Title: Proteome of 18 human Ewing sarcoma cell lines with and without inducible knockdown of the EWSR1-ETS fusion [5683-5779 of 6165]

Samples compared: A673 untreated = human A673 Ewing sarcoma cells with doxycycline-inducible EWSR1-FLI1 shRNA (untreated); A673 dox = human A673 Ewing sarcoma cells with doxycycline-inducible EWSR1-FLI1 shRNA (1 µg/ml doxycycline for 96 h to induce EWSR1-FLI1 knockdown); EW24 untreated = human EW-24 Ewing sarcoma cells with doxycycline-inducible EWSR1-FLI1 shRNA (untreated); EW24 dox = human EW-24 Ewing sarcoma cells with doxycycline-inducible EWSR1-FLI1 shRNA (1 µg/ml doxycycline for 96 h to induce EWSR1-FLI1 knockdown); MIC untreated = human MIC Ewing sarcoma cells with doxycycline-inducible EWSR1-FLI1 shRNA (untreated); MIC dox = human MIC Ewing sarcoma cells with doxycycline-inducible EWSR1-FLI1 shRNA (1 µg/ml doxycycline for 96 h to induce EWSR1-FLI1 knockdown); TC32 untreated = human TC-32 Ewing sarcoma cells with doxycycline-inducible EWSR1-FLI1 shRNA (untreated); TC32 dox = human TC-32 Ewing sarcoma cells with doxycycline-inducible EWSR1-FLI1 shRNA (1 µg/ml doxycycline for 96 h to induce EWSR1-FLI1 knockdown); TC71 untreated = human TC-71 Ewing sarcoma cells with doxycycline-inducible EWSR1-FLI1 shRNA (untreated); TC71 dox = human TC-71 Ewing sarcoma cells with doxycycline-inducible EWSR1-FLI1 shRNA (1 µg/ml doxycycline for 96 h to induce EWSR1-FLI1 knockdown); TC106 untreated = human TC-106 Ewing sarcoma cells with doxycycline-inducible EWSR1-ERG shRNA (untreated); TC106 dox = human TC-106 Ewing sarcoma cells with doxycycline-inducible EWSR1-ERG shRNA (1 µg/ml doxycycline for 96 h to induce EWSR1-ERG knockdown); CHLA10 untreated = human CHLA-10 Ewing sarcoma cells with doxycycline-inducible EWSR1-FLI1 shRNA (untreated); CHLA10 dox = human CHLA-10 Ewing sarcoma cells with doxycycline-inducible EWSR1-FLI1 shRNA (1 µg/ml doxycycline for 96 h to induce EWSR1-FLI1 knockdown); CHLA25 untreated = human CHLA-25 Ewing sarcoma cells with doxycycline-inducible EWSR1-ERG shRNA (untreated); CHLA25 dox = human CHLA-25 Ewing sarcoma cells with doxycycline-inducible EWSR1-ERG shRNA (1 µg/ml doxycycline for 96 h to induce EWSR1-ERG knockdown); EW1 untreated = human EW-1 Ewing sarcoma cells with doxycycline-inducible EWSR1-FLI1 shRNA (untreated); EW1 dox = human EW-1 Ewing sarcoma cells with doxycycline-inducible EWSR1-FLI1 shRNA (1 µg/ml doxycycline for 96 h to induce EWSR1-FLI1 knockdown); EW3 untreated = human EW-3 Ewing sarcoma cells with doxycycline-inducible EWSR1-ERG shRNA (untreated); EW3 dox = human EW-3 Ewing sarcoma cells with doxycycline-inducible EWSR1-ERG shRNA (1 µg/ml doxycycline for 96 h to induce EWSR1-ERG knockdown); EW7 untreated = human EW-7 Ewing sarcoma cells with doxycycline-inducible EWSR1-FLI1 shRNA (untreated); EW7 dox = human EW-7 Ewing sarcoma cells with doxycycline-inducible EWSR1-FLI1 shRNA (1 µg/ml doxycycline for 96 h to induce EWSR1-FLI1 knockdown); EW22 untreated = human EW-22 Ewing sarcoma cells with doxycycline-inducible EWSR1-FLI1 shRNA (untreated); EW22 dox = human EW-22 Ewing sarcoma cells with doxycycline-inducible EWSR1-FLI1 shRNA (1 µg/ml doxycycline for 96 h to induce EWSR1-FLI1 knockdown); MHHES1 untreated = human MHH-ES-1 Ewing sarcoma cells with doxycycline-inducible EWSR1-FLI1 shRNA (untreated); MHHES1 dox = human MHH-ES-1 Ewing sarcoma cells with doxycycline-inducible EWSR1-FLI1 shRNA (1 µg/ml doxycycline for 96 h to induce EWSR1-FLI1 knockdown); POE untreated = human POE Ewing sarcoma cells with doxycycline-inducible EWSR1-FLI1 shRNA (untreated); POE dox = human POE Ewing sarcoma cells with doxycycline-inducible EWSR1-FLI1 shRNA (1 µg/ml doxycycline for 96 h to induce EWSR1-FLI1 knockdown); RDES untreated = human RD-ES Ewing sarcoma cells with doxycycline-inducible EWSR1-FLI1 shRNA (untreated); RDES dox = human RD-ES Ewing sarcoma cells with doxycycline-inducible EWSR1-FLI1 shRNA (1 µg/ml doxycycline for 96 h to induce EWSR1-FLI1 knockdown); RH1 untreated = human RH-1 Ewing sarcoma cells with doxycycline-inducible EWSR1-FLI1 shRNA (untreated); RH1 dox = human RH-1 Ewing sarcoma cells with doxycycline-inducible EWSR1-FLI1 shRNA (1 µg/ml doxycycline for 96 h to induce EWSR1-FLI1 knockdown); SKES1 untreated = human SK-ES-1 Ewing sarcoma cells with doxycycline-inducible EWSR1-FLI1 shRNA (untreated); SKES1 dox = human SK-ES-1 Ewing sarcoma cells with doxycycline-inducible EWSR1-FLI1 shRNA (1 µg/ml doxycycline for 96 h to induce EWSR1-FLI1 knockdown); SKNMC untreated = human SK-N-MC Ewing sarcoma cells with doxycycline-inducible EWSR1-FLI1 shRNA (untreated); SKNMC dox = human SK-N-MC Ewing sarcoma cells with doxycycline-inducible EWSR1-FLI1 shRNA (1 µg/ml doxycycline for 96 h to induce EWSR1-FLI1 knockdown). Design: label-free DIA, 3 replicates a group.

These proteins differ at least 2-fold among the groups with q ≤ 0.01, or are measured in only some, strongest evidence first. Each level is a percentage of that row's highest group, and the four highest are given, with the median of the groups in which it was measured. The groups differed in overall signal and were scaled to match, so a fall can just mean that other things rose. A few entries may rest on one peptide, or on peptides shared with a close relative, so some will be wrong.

  SEL1L [Q9UBV2] — TC106 dox (100), EW22 dox (95), TC106 untreated (86), CHLA10 dox (69), median of 18 (44)
  HSP90AB2P [Q58FF8] — TC106 untreated (100), CHLA10 untreated (88), RDES dox (78), RDES untreated (77), median of 36 (62)
  TRIP11 [Q15643] — MIC dox (100), MIC untreated (83), EW1 untreated (79), EW1 dox (72), median of 36 (60)
  LTBP1 [Q14766] — EW3 dox (100), EW3 untreated (49), EW22 untreated (30), EW22 dox (22)
  RBMX [P38159] — MIC dox (100), TC71 untreated (92), MIC untreated (90), CHLA10 dox (89), median of 36 (70)
  RBM20 [Q5T481] — CHLA10 dox (100), EW7 dox (100), TC106 dox (89), TC106 untreated (88), median of 24 (52)
  HNRNPM [P52272] — CHLA10 dox (100), MIC untreated (88), CHLA10 untreated (87), TC71 dox (79), median of 36 (67)
  BCHE [P06276] — EW22 dox (100), EW22 untreated (47), EW1 dox (36), EW1 untreated (26)
  TUT1 [Q9H6E5] — CHLA25 untreated (100), A673 untreated (96), EW24 dox (82), CHLA25 dox (77), median of 14 (61)
  YJU2 [Q9BW85] — TC71 untreated (100), MIC dox (67), TC71 dox (63), MIC untreated (49), median of 12 (19)
  ARL5B [Q96KC2] — EW1 dox (100), CHLA25 dox (66), EW1 untreated (63), RDES untreated (63), median of 8 (53)
  CCDC106 [Q9BWC9] — CHLA25 dox (100), CHLA25 untreated (82), TC106 untreated (64), TC106 dox (57), median of 12 (38)
  PLXNA4 [Q9HCM2] — EW1 dox (100), CHLA10 dox (77), EW1 untreated (75), CHLA10 untreated (64), median of 12 (46)
  ZNF740 [Q8NDX6] — EW7 untreated (100), EW7 dox (51), SKNMC dox (26), SKNMC untreated (16)
  HOMER1 [Q86YM7] — TC106 dox (100), TC106 untreated (81), EW3 untreated (67), EW3 dox (63), median of 6 (63)
  AKAP9 [Q99996] — TC32 dox (100), EW7 untreated (92), RDES dox (86), TC71 untreated (79), median of 36 (63)
  CBX4 [O00257] — EW3 untreated (100), EW3 dox (91), MHHES1 untreated (78), SKNMC dox (69), median of 24 (57)
  NEFH [P12036] — TC71 dox (100), TC71 untreated (100), CHLA25 dox (88), CHLA25 untreated (75), median of 10 (56)
  BST2 [Q10589] — MHHES1 untreated (100), MHHES1 dox (63), TC32 untreated (35), TC32 dox (32)
  SP140L [Q9H930] — EW22 dox (100), EW22 untreated (100), EW1 untreated (76), EW1 dox (73), median of 16 (60)
  PNKD [Q8N490] — SKES1 untreated (100), SKES1 dox (87), TC32 untreated (10), TC32 dox (10)
  ANKZF1 [Q9H8Y5] — CHLA10 untreated (100), CHLA10 dox (86), EW22 dox (54), EW22 untreated (44), median of 6 (44)
  CHD9 [Q3L8U1] — CHLA25 untreated (100), CHLA25 dox (63), TC106 untreated (47), TC106 dox (45), median of 12 (40)
  MRRF [Q96E11] — SKNMC dox (100), RDES dox (98), MHHES1 dox (86), POE dox (85), median of 36 (54)
  TSC2 [P49815] — POE untreated (100), CHLA25 dox (93), POE dox (91), SKNMC dox (89), median of 36 (56)
  OXNAD1 [Q96HP4] — EW1 untreated (100), EW22 untreated (98), EW22 dox (95), TC32 untreated (90), median of 12 (67)
  CDKN2C [P42773] — TC106 dox (100), TC106 untreated (42), SKNMC untreated (23), SKNMC dox (23)
  QARS1 [P47897] — EW24 dox (100), CHLA10 dox (96), CHLA25 dox (77), TC106 dox (77), median of 36 (54)
  SNUPN [O95149] — POE untreated (100), MIC untreated (97), MIC dox (93), POE dox (89), median of 14 (52)
  SRBD1 [Q8N5C6] — RH1 dox (100), RH1 untreated (90), TC71 dox (64), TC71 untreated (57), median of 6 (57)
  TNXB [P22105] — EW3 dox (100), TC106 dox (90), EW3 untreated (45), CHLA25 dox (40), median of 6 (40)
  SF3A1 [Q15459] — EW3 dox (100), MIC dox (86), MIC untreated (84), TC71 untreated (83), median of 36 (68)
  AK5 [Q9Y6K8] — EW24 untreated (100), CHLA10 dox (91), TC106 dox (72), MIC dox (61), median of 36 (28)
  RNF25 [Q96BH1] — RDES untreated (100), TC71 untreated (96), RDES dox (88), CHLA10 untreated (84), median of 10 (73)
  C6orf47 [O95873] — RDES dox (100), TC32 untreated (62), TC32 dox (55), A673 untreated (52), median of 12 (48)
  AJUBA [Q96IF1] — RDES dox (100), EW3 untreated (96), RDES untreated (79), A673 dox (70), median of 10 (60)
  HMGB3 [O15347] — SKES1 untreated (100), CHLA10 untreated (98), TC71 untreated (94), CHLA10 dox (92), median of 36 (68)
  KIAA1217 [Q5T5P2] — A673 dox (100), CHLA10 dox (96), A673 untreated (80), TC106 dox (77), median of 32 (47)
  PEX3 [P56589] — TC71 untreated (100), TC71 dox (96), RDES untreated (70), SKNMC untreated (63), median of 8 (50)
  ING3 [Q9NXR8] — EW3 untreated (100), EW3 dox (89), CHLA10 untreated (77), CHLA10 dox (53), median of 8 (44)
  GOLGA1 [Q92805] — SKNMC untreated (100), SKNMC dox (94), A673 untreated (87), A673 dox (81), median of 10 (53)
  H3-4 [Q16695] — EW7 untreated (100), MIC untreated (64), EW1 untreated (57), SKNMC dox (56), median of 30 (35)
  TMEM41A [Q96HV5] — RDES dox (100), RDES untreated (96), A673 untreated (75), MIC untreated (69), median of 10 (60)
  XPA [P23025] — SKES1 untreated (100), SKES1 dox (93), SKNMC dox (78), SKNMC untreated (76), median of 6 (76)
  ASAP2 [O43150] — TC106 dox (100), EW3 dox (77), EW22 untreated (71), EW3 untreated (71), median of 36 (56)
  GSTCD [Q8NEC7] — EW3 untreated (100), TC71 untreated (73), EW3 dox (72), EW24 dox (63), median of 14 (52)
  CWF19L2 [Q2TBE0] — A673 untreated (100), MHHES1 untreated (84), MHHES1 dox (82), A673 dox (78), median of 36 (58)
  MOSPD2 [Q8NHP6] — A673 dox (100), A673 untreated (73), RDES dox (54), RDES untreated (35), median of 6 (35)
  PRPF40B [Q6NWY9] — RDES dox (100), EW7 dox (97), EW7 untreated (96), SKNMC untreated (90), median of 14 (59)
  ARHGEF28 [Q8N1W1] — RDES dox (100), RDES untreated (19)
  SSC5D [A1L4H1] — EW24 dox (100), EW7 dox (77), EW24 untreated (67), CHLA10 dox (61), median of 30 (38)
  IL16 [Q14005] — EW7 untreated (100), MHHES1 dox (90), SKNMC untreated (89), EW24 dox (88), median of 28 (65)
  FRAS1 [Q86XX4] — EW22 dox (100), EW22 untreated (87), POE untreated (75), RDES untreated (71), median of 20 (46)
  CDC16 [Q13042] — SKNMC dox (100), SKNMC untreated (98), TC71 untreated (69), CHLA10 untreated (67), median of 16 (55)
  KAT6A [Q92794] — RH1 dox (100), RH1 untreated (89), EW7 untreated (64), EW3 untreated (59), median of 6 (59)
  FBXO38 [Q6PIJ6] — TC106 untreated (100), TC106 dox (96), EW24 dox (88), SKES1 untreated (87), median of 36 (72)
  ESCO2 [Q56NI9] — TC71 untreated (100), EW7 untreated (93), EW7 dox (92), MHHES1 untreated (88), median of 34 (48)
  DDHD2 [O94830] — TC32 dox (100), TC32 untreated (98), EW3 untreated (93), EW3 dox (92), median of 8 (54)
  PRKACA [P17612] — EW3 dox (100), CHLA25 dox (62), A673 untreated (61), SKNMC untreated (39), median of 34 (23)
  GOLPH3L [Q9H4A5] — TC32 untreated (100), EW24 untreated (90), TC32 dox (87), EW24 dox (81), median of 14 (66)
  SYNPO2 [Q9UMS6] — TC32 untreated (100), TC32 dox (43), TC106 dox (42), CHLA25 untreated (21), median of 6 (21)
  ACBD5 [Q5T8D3] — EW7 dox (100), EW7 untreated (95), RDES dox (61), RDES untreated (31)
  RAB6C [Q9H0N0] — A673 dox (100), CHLA25 dox (97), CHLA25 untreated (95), MHHES1 dox (95), median of 14 (67)
  ZBED1 [O96006] — EW22 dox (100), EW22 untreated (89), SKES1 untreated (59), A673 dox (47), median of 8 (47)
  TIPIN [Q9BVW5] — EW22 dox (100), TC106 untreated (55), EW3 untreated (49), SKNMC untreated (47), median of 34 (27)
  DNAAF10 [Q96MX6] — TC71 untreated (100), EW1 untreated (97), EW1 dox (90), TC71 dox (87), median of 16 (73)
  COL5A2 [P05997] — A673 dox (100), TC71 dox (91), EW22 dox (65), EW22 untreated (36), median of 6 (36)
  BLTP3A [Q6BDS2] — EW7 untreated (100), TC106 untreated (69), EW1 untreated (67), TC106 dox (63), median of 18 (45)
  COASY [Q13057] — CHLA25 dox (100), EW7 dox (93), EW24 untreated (88), CHLA25 untreated (88), median of 36 (68)
  PIK3AP1 [Q6ZUJ8] — EW24 dox (100), CHLA10 dox (99), TC106 dox (73), MIC dox (71), median of 36 (56)
  GCFC2 [P16383] — TC71 untreated (100), EW1 untreated (90), RH1 untreated (89), MHHES1 untreated (86), median of 36 (69)
  SLC5A3 [P53794] — MHHES1 dox (100), MHHES1 untreated (20)
  ERAL1 [O75616] — CHLA25 dox (100), EW24 untreated (89), SKNMC untreated (84), EW24 dox (84), median of 36 (67)
  ARSA [P15289] — CHLA10 dox (100), CHLA25 dox (75), CHLA25 untreated (61), EW22 dox (56), median of 20 (42)
  BAK1 [Q16611] — EW7 dox (100), EW7 untreated (69), EW1 dox (45), EW1 untreated (38), median of 6 (38)
  KIF21B [O75037] — TC106 dox (100), TC106 untreated (75), CHLA25 untreated (44), CHLA25 dox (35), median of 12 (30)
  PRR36 [Q9H6K5] — SKNMC dox (100), MIC untreated (95), MIC dox (90), SKNMC untreated (69), median of 8 (67)
  ORC3 [Q9UBD5] — RH1 untreated (100), MIC dox (99), RH1 dox (95), MIC untreated (89), median of 32 (64)
  NUDT16 [Q96DE0] — POE dox (100), POE untreated (64), TC32 dox (40), TC32 untreated (28)
  SYNE3 [Q6ZMZ3] — TC32 dox (100), TC32 untreated (65), SKNMC dox (34), SKNMC untreated (19)
  F3 [P13726] — CHLA25 dox (100), MHHES1 dox (78), RDES dox (74), CHLA25 untreated (68), median of 6 (68)
  ATG2B [Q96BY7] — A673 dox (100), A673 untreated (63), EW3 dox (36), EW3 untreated (34)
  ARID3A [Q99856] — RH1 dox (100), RH1 untreated (77), POE dox (63), POE untreated (47), median of 6 (47)
  SMARCA4 [P51532] — RH1 untreated (100), RH1 dox (97), TC71 dox (90), POE dox (79), median of 36 (55)
  APBA1 [Q02410] — CHLA10 dox (100), CHLA10 untreated (20)
  BOD1L1 [Q8NFC6] — TC106 untreated (100), TC106 dox (99), POE dox (97), RH1 untreated (96), median of 36 (74)
  MRPL46 [Q9H2W6] — TC71 dox (100), SKNMC untreated (100), MHHES1 untreated (90), RH1 dox (84), median of 36 (39)
  TRAM2 [Q15035] — RDES dox (100), RDES untreated (61), A673 dox (57), A673 untreated (33)
  RBBP8 [Q99708] — EW3 dox (100), EW3 untreated (94), A673 dox (80), MHHES1 dox (76), median of 18 (54)
  LOXL2 [Q9Y4K0] — EW22 dox (100), A673 dox (95), EW22 untreated (63), A673 untreated (55), median of 6 (55)
  TM7SF2 [O76062] — EW22 dox (100), SKNMC dox (92), TC32 dox (77), TC71 dox (70), median of 14 (51)
  CCDC88A [Q3V6T2] — MHHES1 untreated (100), MIC untreated (98), EW22 untreated (97), EW22 dox (95), median of 36 (69)
  DHX34 [Q14147] — TC71 untreated (100), RDES untreated (93), EW7 untreated (92), RH1 dox (90), median of 36 (69)
  SEPTIN10 [Q9P0V9] — CHLA10 dox (100), EW24 dox (97), TC106 dox (73), MIC dox (72), median of 36 (55)
  SLC38A9 [Q8NBW4] — CHLA10 dox (100), CHLA10 untreated (78), A673 untreated (43), A673 dox (33)
  NLRP7 [Q8WX94] — CHLA10 untreated (100), TC106 dox (85), CHLA10 dox (83), CHLA25 untreated (79), median of 12 (74)
  MYH6 [P13533] — CHLA10 dox (100), CHLA10 untreated (77), EW3 untreated (65), A673 dox (60), median of 8 (52)